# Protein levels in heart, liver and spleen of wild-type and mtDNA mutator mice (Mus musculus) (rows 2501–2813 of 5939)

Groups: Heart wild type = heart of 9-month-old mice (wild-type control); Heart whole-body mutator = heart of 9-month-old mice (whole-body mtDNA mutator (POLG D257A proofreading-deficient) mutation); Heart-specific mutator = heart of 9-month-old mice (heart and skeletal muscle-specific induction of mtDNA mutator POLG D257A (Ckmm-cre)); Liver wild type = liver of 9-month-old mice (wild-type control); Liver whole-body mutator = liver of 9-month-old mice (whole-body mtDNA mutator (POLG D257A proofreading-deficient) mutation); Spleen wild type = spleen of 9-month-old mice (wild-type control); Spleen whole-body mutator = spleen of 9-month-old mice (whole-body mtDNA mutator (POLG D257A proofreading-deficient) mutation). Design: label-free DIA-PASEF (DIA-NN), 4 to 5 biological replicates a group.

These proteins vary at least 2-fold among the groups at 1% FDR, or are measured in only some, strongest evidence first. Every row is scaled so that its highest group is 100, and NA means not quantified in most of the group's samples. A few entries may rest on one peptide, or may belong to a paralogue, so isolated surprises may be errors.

| gene name | Heart wild type | Heart whole-body mutator | Heart-specific mutator | Liver wild type | Liver whole-body mutator | Spleen wild type | Spleen whole-body mutator |
| --- | --- | --- | --- | --- | --- | --- | --- |
| Thumpd3 | 37 | 34 | 32 | 51 | 53 | 78 | 100 |
| Tomm34 | 39 | 41 | 39 | 43 | 38 | 100 | 86 |
| Alpk3 | 100 | 80 | 91 | NA | NA | 33 | 24 |
| C7 | 100 | 66 | 85 | 39 | 29 | 49 | 27 |
| Ube2q1 | 30 | 31 | 29 | 43 | 46 | 100 | 94 |
| Itih1 | 94 | 82 | 100 | 78 | 89 | 33 | 31 |
| Tgfb1 | NA | 34 | NA | NA | 16 | 60 | 100 |
| Ap1s1 | 30 | 35 | 30 | 100 | 98 | 40 | 61 |
| Ckap4 | 54 | 70 | 57 | 22 | 27 | 100 | 80 |
| Mtrex | 35 | 36 | 29 | 50 | 51 | 88 | 100 |
| Mrps18b | 93 | 95 | 100 | 64 | 87 | 30 | 40 |
| Cask | 51 | 35 | 35 | 97 | 100 | 35 | 30 |
| Sun1 | 92 | 81 | 100 | 30 | 30 | 44 | 47 |
| Cmas | 33 | 39 | 34 | 100 | 93 | 41 | 38 |
| Agk | 96 | 92 | 100 | 37 | 45 | 30 | 42 |
| Slc25a32 | 86 | 82 | 67 | 83 | 100 | 27 | 32 |
| Sigmar1 | 18 | 18 | 22 | 100 | 88 | 27 | 18 |
| Sfpq | 36 | 35 | 34 | 53 | 56 | 100 | 98 |
| Mettl9 | 98 | 94 | 100 | 61 | 53 | 30 | 42 |
| Mospd1 | 81 | 100 | 83 | 22 | 23 | NA | 32 |
| Sptbn2 | 66 | NA | 40 | 95 | 100 | 18 | 22 |
| Plbd2 | 31 | 30 | 35 | 63 | 59 | 100 | 83 |
| Lrrfip1 | 25 | 20 | 26 | 38 | 45 | 100 | 94 |
| Fdft1 | NA | NA | NA | 62 | 100 | 11 | 19 |
| Ubr7 | 33 | 34 | 48 | 30 | 28 | 75 | 100 |
| Fbxw14 | NA | 100 | 91 | 27 | 27 | 21 | 22 |
| Tex2 | 32 | 36 | 38 | 100 | 88 | 26 | 46 |
| Cald1 | 18 | 25 | 17 | 33 | 35 | 100 | 82 |
| Ncbp2as2 | 100 | 77 | 88 | 60 | 35 | 17 | 34 |
| Ctnnd1 | 40 | 44 | 41 | 100 | 86 | 37 | 39 |
| Irf2bp2 | 29 | 33 | 36 | 29 | 36 | 73 | 100 |
| Nutf2 | 93 | 100 | 99 | 28 | 36 | 51 | 44 |
| Tax1bp1 | 43 | 44 | 46 | 35 | 32 | 73 | 100 |
| Ppp3ca | 82 | 77 | 74 | 36 | 35 | 100 | 66 |
| Ufsp2 | 47 | 46 | 51 | 100 | 90 | 33 | 39 |
| Dpf2 | 26 | 27 | 31 | 38 | 37 | 100 | 86 |
| Rpa2 | 30 | 30 | 36 | 34 | 35 | 81 | 100 |
| Fry | 100 | 93 | 94 | 31 | 31 | 47 | 54 |
| Pgs1 | 97 | 100 | 100 | 32 | 48 | 33 | 56 |
| Txndc15 | 56 | 51 | 61 | 100 | 91 | 24 | 26 |
| Serpine2 | 26 | 26 | 22 | 20 | 20 | 86 | 100 |
| S1pr1 | 97 | 98 | 86 | 100 | 99 | 27 | 23 |
| Sipa1 | 40 | 42 | 40 | 29 | 34 | 100 | 64 |
| Psmb9 | 31 | 30 | 28 | 71 | 72 | 100 | 88 |
| Rps11 | 30 | 32 | 29 | 100 | 96 | 49 | 81 |
| Dock2 | 7 | 12 | 7 | 9 | 13 | 100 | 59 |
| Mrpl43 | 73 | 100 | 73 | 33 | 47 | 19 | 28 |
| Nup210 | 38 | 20 | 28 | 56 | 61 | 100 | 83 |
| Ppm1g | 24 | 27 | 28 | 31 | 30 | 83 | 100 |
| Srsf3 | 28 | 37 | 31 | 65 | 67 | 100 | 87 |
| Larp1 | 36 | 36 | 35 | 78 | 69 | 52 | 100 |
| Usp8 | 32 | 38 | 36 | 50 | 51 | 81 | 100 |
| Nenf | 82 | 100 | 82 | 24 | 24 | 42 | 61 |
| Asns | 5 | 7 | 9 | 18 | 7 | 15 | 100 |
| Tomm70 | 96 | 99 | 96 | 91 | 100 | 38 | 61 |
| Nrip2 | 87 | 91 | 100 | NA | NA | 19 | 19 |
| Bod1 | 100 | 81 | 94 | 25 | 23 | 34 | 22 |
| Cbr3 | 35 | 41 | 37 | 30 | 31 | 100 | 79 |
| Col5a1 | 75 | 100 | 78 | 32 | 31 | 41 | 23 |
| Stk17b | 12 | 26 | NA | 22 | 12 | 100 | 60 |
| P4ha2 | 100 | 80 | 90 | 34 | 39 | 23 | 32 |
| Hnrnpa2b1 | 40 | 41 | 38 | 76 | 74 | 100 | 82 |
| Tma7 | 23 | 20 | 18 | 19 | 17 | 100 | 40 |
| Emc3 | 53 | 51 | 53 | 100 | 86 | 32 | 43 |
| Mcrip2 | 100 | 78 | 92 | 60 | 70 | 19 | 36 |
| Tap1 | 20 | 25 | 21 | 57 | 60 | 100 | 69 |
| Klf13 | NA | 17 | 18 | 24 | 33 | 100 | 97 |
| Pabpc4 | 96 | 100 | 96 | 48 | 44 | 35 | 79 |
| Polr3e | NA | NA | 100 | NA | NA | 16 | 20 |
| Sgk2 | NA | NA | NA | 100 | 88 | 20 | 17 |
| Baz1a | NA | NA | NA | 21 | 30 | 77 | 100 |
| Rpl4 | 40 | 35 | 36 | 100 | 93 | 54 | 77 |
| Fam32a | NA | 28 | 30 | 22 | 22 | 100 | 47 |
| Cadm4 | 21 | 21 | 16 | 14 | 9 | 86 | 100 |
| Ca2 | 42 | 26 | 48 | 31 | 18 | 87 | 100 |
| Rpl7a | 35 | 34 | 34 | 100 | 88 | 71 | 91 |
| Supt4h1a/Supt4h1b | 31 | 31 | 35 | 45 | 50 | 100 | 71 |
| Pqbp1 | 21 | 23 | 21 | 29 | 31 | 100 | 51 |
| Mrpl21 | 83 | 100 | 74 | 57 | 65 | 27 | 36 |
| Rps16 | 38 | 34 | 35 | 100 | 96 | 57 | 90 |
| Prpf4 | 38 | 36 | 32 | 52 | 50 | 100 | 97 |
| Cyp7a1 | NA | NA | NA | 100 | 86 | NA | 10 |
| Cars1 | 38 | 41 | 41 | 100 | 82 | 44 | 88 |
| Pard3 | 79 | 64 | 69 | 100 | 88 | 31 | 26 |
| Nucks1 | 12 | 18 | 17 | 39 | 33 | 100 | 73 |
| Spcs1 | 25 | 30 | 28 | 95 | 100 | 91 | 65 |
| As3mt | 58 | 49 | 48 | 93 | 100 | 50 | 31 |
| Gfra1 | NA | NA | 30 | 69 | 100 | NA | 14 |
| Tnni3k | 85 | 80 | 100 | NA | NA | NA | 17 |
| Ewsr1 | 23 | 33 | 28 | 34 | 45 | 100 | 86 |
| Esam | 77 | 100 | 71 | 33 | 32 | 37 | 47 |
| Supt5h | 36 | 40 | 36 | 51 | 57 | 100 | 91 |
| Arsg | NA | NA | NA | 100 | 100 | 12 | 44 |
| Myl9 | 25 | 33 | 23 | 19 | 25 | 100 | 82 |
| Rrm2 | 23 | 23 | 22 | 100 | NA | 43 | 100 |
| Sel1l | 39 | 40 | 37 | 83 | 100 | 52 | 50 |
| Unc119 | NA | 33 | 26 | 30 | 18 | 100 | 86 |
| Ppp4r2 | 26 | 27 | 24 | 60 | 62 | 100 | 99 |
| Fubp1 | 31 | 37 | 33 | 27 | 32 | 100 | 97 |
| Abcc1 | 100 | 85 | 89 | 25 | 29 | 54 | 59 |
| Asf1a | 28 | 36 | 25 | 21 | 26 | 72 | 100 |
| Ccdc47 | 45 | 43 | 41 | 91 | 100 | 34 | 42 |
| Smoc1 | NA | 38 | 42 | 100 | 95 | NA | 11 |
| Blvrb | 30 | 24 | 33 | 84 | 85 | 89 | 100 |
| D3Z5I1 | NA | 23 | NA | 92 | 100 | 71 | 89 |
| Rps3a | 36 | 35 | 39 | 100 | 94 | 53 | 81 |
| Btk | NA | 16 | NA | NA | 12 | 79 | 100 |
| Prkaca | 82 | 100 | 92 | 42 | 32 | 28 | 30 |
| Apon | 85 | 94 | 100 | 78 | 73 | 36 | 21 |
| Rin3 | 19 | 19 | 28 | 61 | 55 | 100 | 64 |
| Tatdn3 | 25 | 38 | 28 | 77 | 100 | 90 | 62 |
| Serinc3 | 33 | 34 | 33 | 28 | 29 | 58 | 100 |
| Clmn | NA | NA | NA | 100 | 95 | 11 | NA |
| Srrm2 | 33 | 28 | 37 | 51 | 50 | 84 | 100 |
| Mgat1 | 39 | 36 | 33 | 100 | 84 | 82 | 64 |
| Mavs | 59 | 59 | 63 | 90 | 100 | 28 | 33 |
| Rfc3 | NA | 16 | 20 | 31 | 29 | 72 | 100 |
| Phactr2 | 74 | 100 | 79 | 28 | 26 | 93 | 63 |
| Gvin1 | 37 | 46 | 39 | 30 | 59 | 79 | 100 |
| Rps6ka1 | 25 | 34 | 23 | 61 | 61 | 83 | 100 |
| Prepl | 100 | 97 | 82 | 34 | 35 | 25 | 40 |
| Nr5a1 | 27 | NA | 34 | 100 | 78 | 62 | 100 |
| Anp32e | 36 | 43 | 39 | 25 | 25 | 100 | 96 |
| Hmbs | 29 | 27 | 24 | 28 | 33 | 50 | 100 |
| Prpf8 | 36 | 38 | 36 | 61 | 63 | 98 | 100 |
| Creld2 | 16 | 20 | 18 | 52 | 34 | 100 | 55 |
| Acta1 | 98 | 97 | 100 | NA | NA | 18 | 7 |
| Atad2 | 100 | 81 | 85 | 17 | 22 | 50 | 73 |
| Ldah | 72 | 63 | 69 | 100 | 96 | 41 | 34 |
| Srpra | 41 | 36 | 44 | 100 | 83 | 35 | 37 |
| Sphk2 | 45 | 33 | 40 | 100 | 94 | 39 | 35 |
| Fv1 | 98 | 100 | 90 | 32 | NA | 20 | 23 |
| Tcp11l2 | 90 | 100 | 91 | 27 | 36 | 47 | 48 |
| Hnrnpm | 34 | 33 | 34 | 50 | 48 | 100 | 84 |
| Slc25a5 | 80 | 97 | 83 | 83 | 100 | 30 | 43 |
| Necap1 | 48 | 45 | 53 | 99 | 100 | 39 | 37 |
| Skap2 | 68 | 30 | 20 | 21 | 29 | 70 | 100 |
| Stradb | 98 | 83 | 100 | 63 | 60 | NA | 24 |
| Pdk4 | 66 | 100 | 71 | NA | NA | 13 | NA |
| Nup35 | 35 | 44 | 40 | 52 | 52 | 87 | 100 |
| Dph3 | 83 | 100 | 98 | 26 | 21 | 32 | 34 |
| Nfib | 76 | 86 | 81 | 100 | 94 | 38 | 31 |
| Acot7 | 63 | 100 | 64 | 37 | 36 | 31 | 32 |
| Exosc3 | 27 | 39 | 27 | 65 | 65 | 100 | 98 |
| Prxl2a | 54 | 54 | 49 | 100 | 92 | 27 | 52 |
| Ablim2 | 70 | 100 | 82 | NA | 21 | 21 | 22 |
| Timm50 | 90 | 100 | 91 | 51 | 51 | 29 | 48 |
| Pex11b | 62 | 57 | 67 | 92 | 100 | 31 | 34 |
| Pilra | NA | NA | NA | 21 | 30 | 100 | 79 |
| Kif2a | 44 | 47 | 40 | 35 | 32 | 74 | 100 |
| Cfdp1 | 23 | 22 | 23 | 38 | 34 | 100 | 84 |
| Actl6a | 45 | 49 | 46 | 35 | 35 | 100 | 94 |
| Dhrsx | 39 | 32 | 40 | 100 | 88 | 27 | 30 |
| Lpin1 | 100 | 89 | 89 | 50 | 61 | 28 | 34 |
| Cygb | 59 | 100 | 66 | 28 | 26 | 40 | 28 |
| Efhd2 | 26 | 45 | 26 | 39 | 51 | 100 | 83 |
| Micall2 | 17 | 15 | NA | 15 | 50 | 82 | 100 |
| Pid1 | 32 | 33 | NA | 100 | 98 | 32 | 28 |
| Zbp1 | NA | 10 | 19 | 21 | 41 | 100 | 63 |
| Stau1 | 42 | 41 | 44 | 100 | 85 | 35 | 42 |
| Atg3 | 30 | 33 | 32 | 100 | 92 | 87 | 75 |
| Chd4 | 37 | 37 | 35 | 50 | 49 | 99 | 100 |
| Vav2 | 25 | 31 | 37 | 87 | 84 | 100 | 85 |
| Fuca2 | 80 | 100 | 83 | 29 | 29 | 47 | 41 |
| Ppp1r2 | 100 | 96 | 82 | 26 | 25 | 59 | 58 |
| Hvcn1 | NA | NA | NA | NA | 13 | 100 | 50 |
| Rpl17 | 35 | 34 | 37 | 100 | 94 | 64 | 95 |
| Gimap7 | NA | NA | NA | 7 | NA | 100 | 31 |
| Pdzd11 | 29 | NA | NA | 100 | 98 | 40 | 35 |
| Mindy2 | 90 | 98 | 77 | 27 | 33 | 100 | 89 |
| Carhsp1 | 23 | 26 | 33 | 100 | 75 | 64 | 57 |
| Mrps18c | 78 | 100 | 92 | 76 | 88 | 30 | 31 |
| Uqcc3 | 94 | 95 | 100 | 43 | 50 | 27 | 25 |
| Mgat2 | 35 | 24 | NA | 100 | 88 | 61 | 58 |
| Htatip2 | 50 | 53 | 58 | 66 | 100 | 27 | 39 |
| Pde4a | 100 | 93 | 98 | 32 | 49 | 37 | 47 |
| Fcgr2 | 13 | 31 | 37 | 94 | 100 | 84 | 80 |
| Il1rap | 90 | 78 | 100 | 66 | 46 | 50 | 29 |
| Cnst | 100 | 85 | 88 | 29 | 31 | 53 | 62 |
| Lxn | 38 | 47 | 37 | 22 | 27 | 100 | 60 |
| Rab27b | 19 | 31 | 13 | 12 | 10 | 90 | 100 |
| Nlrp4b | 86 | 92 | 100 | 14 | 44 | 50 | 42 |
| Pwp2 | 25 | 37 | 26 | 54 | 53 | 68 | 100 |
| Fads3 | 95 | 95 | 100 | NA | NA | 25 | 33 |
| Ptms | 13 | 21 | 18 | 100 | 90 | 43 | 27 |
| Nherf2 | 100 | 96 | 93 | 36 | 35 | 43 | 31 |
| Apoc3 | 46 | 35 | 42 | 100 | 55 | 31 | 12 |
| Tmem243 | 25 | 36 | 30 | 68 | 64 | 100 | 23 |
| Crybg3 | 99 | 100 | 90 | 44 | 42 | 46 | 28 |
| Arpc3 | 28 | 31 | 33 | 46 | 52 | 100 | 85 |
| Magi1 | 41 | 46 | 54 | 100 | 95 | 33 | 27 |
| Prps1 | 35 | 31 | 35 | 100 | 85 | 67 | 80 |
| Pold1 | 24 | 38 | 34 | 28 | 28 | 91 | 100 |
| Mapk12 | 89 | 99 | 100 | 32 | 35 | 58 | 34 |
| Brd4 | 33 | 32 | 23 | 40 | 35 | 100 | 82 |
| P33monox | 100 | 72 | 98 | 30 | 28 | 45 | 42 |
| Dgke | 100 | 79 | 89 | NA | NA | 29 | 24 |
| Rps29 | 31 | 28 | 35 | 100 | 88 | 46 | 74 |
| Twf1 | 34 | 39 | 33 | 89 | 100 | 82 | 81 |
| Nup50 | 28 | 29 | 28 | 50 | 50 | 76 | 100 |
| Mrpl46 | 72 | 100 | 83 | 56 | 55 | 31 | 42 |
| Clip1 | 94 | 100 | 89 | 31 | 28 | 33 | 33 |
| Tsc22d4 | 86 | 77 | 84 | 29 | 33 | 100 | 80 |
| Mphosph10 | 28 | 26 | 20 | 30 | 29 | 67 | 100 |
| Prrc1 | 31 | 32 | 37 | 100 | 100 | 44 | 48 |
| Hpn | NA | 50 | 23 | 100 | 75 | NA | 14 |
| Aldh3b1 | NA | 26 | 23 | 20 | 27 | 100 | 78 |
| Ppm1a | 90 | 97 | 95 | 100 | 95 | 39 | 39 |
| Clec4g | NA | NA | 100 | 46 | 57 | 21 | 12 |
| Rsl1d1 | 32 | 35 | 35 | 67 | 65 | 79 | 100 |
| Pnkp | 42 | 34 | 39 | 45 | 43 | 100 | 90 |
| Ranbp3 | 45 | 44 | 44 | 44 | 40 | 100 | 94 |
| Zfp748 | 100 | 63 | NA | 94 | 70 | 25 | 16 |
| Usp39 | 37 | 37 | 32 | 54 | 52 | 100 | 99 |
| Rpl7 | 38 | 38 | 36 | 100 | 95 | 73 | 96 |
| Alox5ap | NA | 45 | NA | 22 | 29 | 81 | 100 |
| Cdkn1b | 26 | 26 | 21 | 24 | 20 | 100 | 47 |
| C1s1 | 54 | 53 | 50 | 93 | 100 | 41 | 32 |
| Hnrnpu | 34 | 34 | 32 | 53 | 56 | 100 | 80 |
| H1-0 | 66 | 70 | 78 | 80 | 100 | 31 | 21 |
| Mvp | 36 | 41 | 42 | 78 | 100 | 39 | 36 |
| Jcad | 100 | 93 | 90 | 30 | 34 | 41 | 44 |
| Acin1 | 27 | 27 | 32 | 49 | 47 | 100 | 94 |
| Sh3bgrl | 27 | 36 | 25 | 42 | 61 | 100 | 91 |
| Rps12 | 32 | 35 | 33 | 100 | 95 | 50 | 72 |
| Ifi35 | 30 | 43 | 32 | 100 | 96 | 90 | 64 |
| Mpdz | 55 | 70 | 67 | 100 | 90 | 35 | 30 |
| Apip | 96 | 100 | 98 | 53 | 48 | 36 | 40 |
| Morf4l1 | 33 | 35 | 31 | 53 | 50 | 100 | 85 |
| Rnmt | 35 | 38 | 35 | 54 | 52 | 100 | 98 |
| Mmrn1 | 25 | 26 | 22 | 17 | 15 | 83 | 100 |
| Cmtm8 | 24 | NA | NA | 87 | 100 | 15 | NA |
| Diablo | 80 | 100 | 78 | 32 | 37 | 35 | 45 |
| Cpped1 | 88 | 95 | 78 | 100 | 95 | 28 | 37 |
| Itga8 | 22 | 26 | 25 | 35 | 27 | 100 | 64 |
| Afdn | 97 | 75 | 95 | 100 | 92 | 49 | 35 |
| Mrps12 | 100 | 77 | 85 | 69 | 70 | NA | 25 |
| Selenom | 76 | 100 | 84 | 18 | 19 | 87 | 52 |
| Gabpb1 | 100 | 79 | 86 | NA | NA | 17 | 11 |
| Tbc1d8b | 31 | 36 | 38 | 100 | 98 | 55 | 53 |
| Bzw1 | 43 | 42 | 45 | 100 | 92 | 84 | 92 |
| Lasp1 | 24 | 31 | 26 | 63 | 61 | 100 | 72 |
| Ppic | 76 | 91 | 72 | 31 | 35 | 59 | 100 |
| Ublcp1 | 31 | 36 | 34 | 40 | 43 | 100 | 52 |
| Stx7 | 36 | 45 | 39 | 21 | 25 | 100 | 79 |
| Angptl2 | 89 | 100 | 94 | 34 | 39 | 40 | 34 |
| Hpgds | NA | NA | NA | NA | 18 | 82 | 100 |
| Ahsg | 87 | 100 | 73 | 46 | 57 | 23 | 28 |
| Ssr1 | 17 | 18 | 22 | 100 | 82 | 47 | 55 |
| Timm17b | 100 | 97 | 93 | 93 | 86 | 37 | 40 |
| Gng10 | 39 | 56 | 48 | 23 | 23 | 100 | 53 |
| Ilvbl | 52 | 47 | 51 | 79 | 100 | 37 | 34 |
| Lnpk | 91 | 95 | 100 | 39 | 37 | 38 | 50 |
| Gc | 95 | 98 | 100 | 93 | 96 | 32 | 27 |
| Pgm3 | 38 | 35 | 33 | 75 | 100 | 45 | 33 |
| Mtus1 | 100 | 91 | 82 | 96 | 94 | 19 | 27 |
| Brd7 | 24 | 32 | 35 | 30 | 26 | 69 | 100 |
| Hbb-y | 53 | 39 | 53 | 26 | 16 | 100 | 52 |
| Abcg2 | 25 | 37 | 30 | 100 | 55 | 34 | 55 |
| Sparcl1 | 76 | 100 | 84 | 23 | 24 | 25 | 44 |
| Rpusd3 | 100 | 93 | 81 | 91 | 97 | 25 | 40 |
| Utp6 | 16 | 27 | 23 | 40 | 40 | 63 | 100 |
| Dcn | 81 | 82 | 100 | 26 | 17 | 39 | 23 |
| Ranbp2 | 39 | 43 | 39 | 61 | 57 | 78 | 100 |
| Agt | 77 | 100 | 84 | 79 | 85 | 35 | 31 |
| Ptprk | NA | NA | NA | 100 | 82 | 28 | 21 |
| Pdia3 | 21 | 25 | 24 | 100 | 80 | 71 | 66 |
| Ddx39b | 31 | 32 | 34 | 40 | 44 | 100 | 82 |
| Palld | 86 | 83 | 82 | 46 | 39 | 100 | 91 |
| Ctps1 | 70 | 80 | 74 | 39 | 36 | 62 | 100 |
| Dus3l | 31 | 34 | 34 | 43 | 47 | 100 | 85 |
| Nmrk1 | NA | NA | 32 | 100 | 93 | 22 | 22 |
| Prune2 | 96 | 87 | 100 | NA | NA | 29 | 23 |
| Q8BPF4 | 41 | 29 | 58 | 27 | 14 | 100 | 61 |
| Vat1 | 34 | 47 | 33 | 38 | 49 | 78 | 100 |
| Gpr155 | NA | 20 | NA | 100 | 73 | 32 | 16 |
| Uaca | 100 | 85 | 94 | 40 | 38 | 26 | 33 |
| Akr1e2 | 76 | 78 | 78 | 100 | 100 | 39 | 38 |
| Habp4 | 53 | 43 | 56 | 100 | 64 | 23 | 18 |
| Igkv3-7 | 28 | NA | 34 | 27 | 11 | 100 | 11 |
| Smc3 | 38 | 41 | 38 | 52 | 53 | 97 | 100 |
| Scamp2 | 64 | 69 | 55 | 29 | 33 | 85 | 100 |
| Anpep | 41 | 51 | 45 | 100 | 89 | 44 | 34 |
| Smu1 | 38 | 36 | 34 | 56 | 61 | 100 | 98 |
| Pkn1 | 42 | 47 | 38 | 31 | 34 | 100 | 75 |
| Vim | 55 | 96 | 60 | 29 | 29 | 100 | 99 |
| Rabl3 | 84 | NA | 100 | 89 | 93 | 23 | 26 |
| gag | 18 | 18 | 29 | 89 | 66 | 100 | 70 |
| Sars1 | 35 | 41 | 36 | 58 | 56 | 59 | 100 |
| Mapk8 | 63 | 100 | 100 | 29 | 27 | 36 | 23 |
| Timm9 | 99 | 91 | 100 | 53 | 63 | 25 | 31 |
| Ywhaz | 39 | 53 | 37 | 42 | 45 | 100 | 72 |
| Dock9 | 89 | 91 | 100 | 55 | 55 | 42 | 30 |
| Eef1a1 | 44 | 37 | 42 | 100 | 94 | 64 | 69 |
| Q61667 | 22 | 22 | 21 | 18 | 23 | 100 | 59 |
| Rps14 | 40 | 35 | 41 | 100 | 93 | 56 | 82 |
| Sptb | 100 | 66 | 99 | 44 | 26 | 62 | 92 |
| Chac2 | 51 | 44 | 47 | 100 | 90 | 34 | 41 |
| Ccm2 | 33 | 29 | 30 | 37 | 33 | 100 | 62 |
| Farsb | 41 | 36 | 44 | 100 | 83 | 57 | 74 |
| Rap1b | 33 | 45 | 35 | 35 | 41 | 100 | 88 |
| Tcf25 | 36 | 30 | 35 | 100 | 73 | 45 | 54 |
| Pam16 | 90 | 100 | 97 | 56 | 56 | 23 | 43 |
| Gsk3b | 98 | 100 | 92 | 42 | 39 | 49 | 48 |
| Srp54 | 43 | 39 | 46 | 100 | 89 | 57 | 68 |
| Map1lc3b | 83 | 80 | 98 | 27 | 30 | 55 | 100 |
| Ptges3 | 33 | 39 | 35 | 100 | 91 | 75 | 68 |
| Mtus2 | 99 | 96 | 100 | NA | NA | NA | 22 |
| Dis3 | 35 | 34 | 35 | 51 | 53 | 92 | 100 |
| Btd | 34 | 35 | 33 | 100 | 81 | 32 | 28 |
| Nup214 | 33 | 38 | 32 | 47 | 47 | 82 | 100 |
| Ranbp1 | 32 | 30 | 27 | 38 | 37 | 82 | 100 |
| Bid | 20 | 23 | 22 | 55 | 45 | 100 | 100 |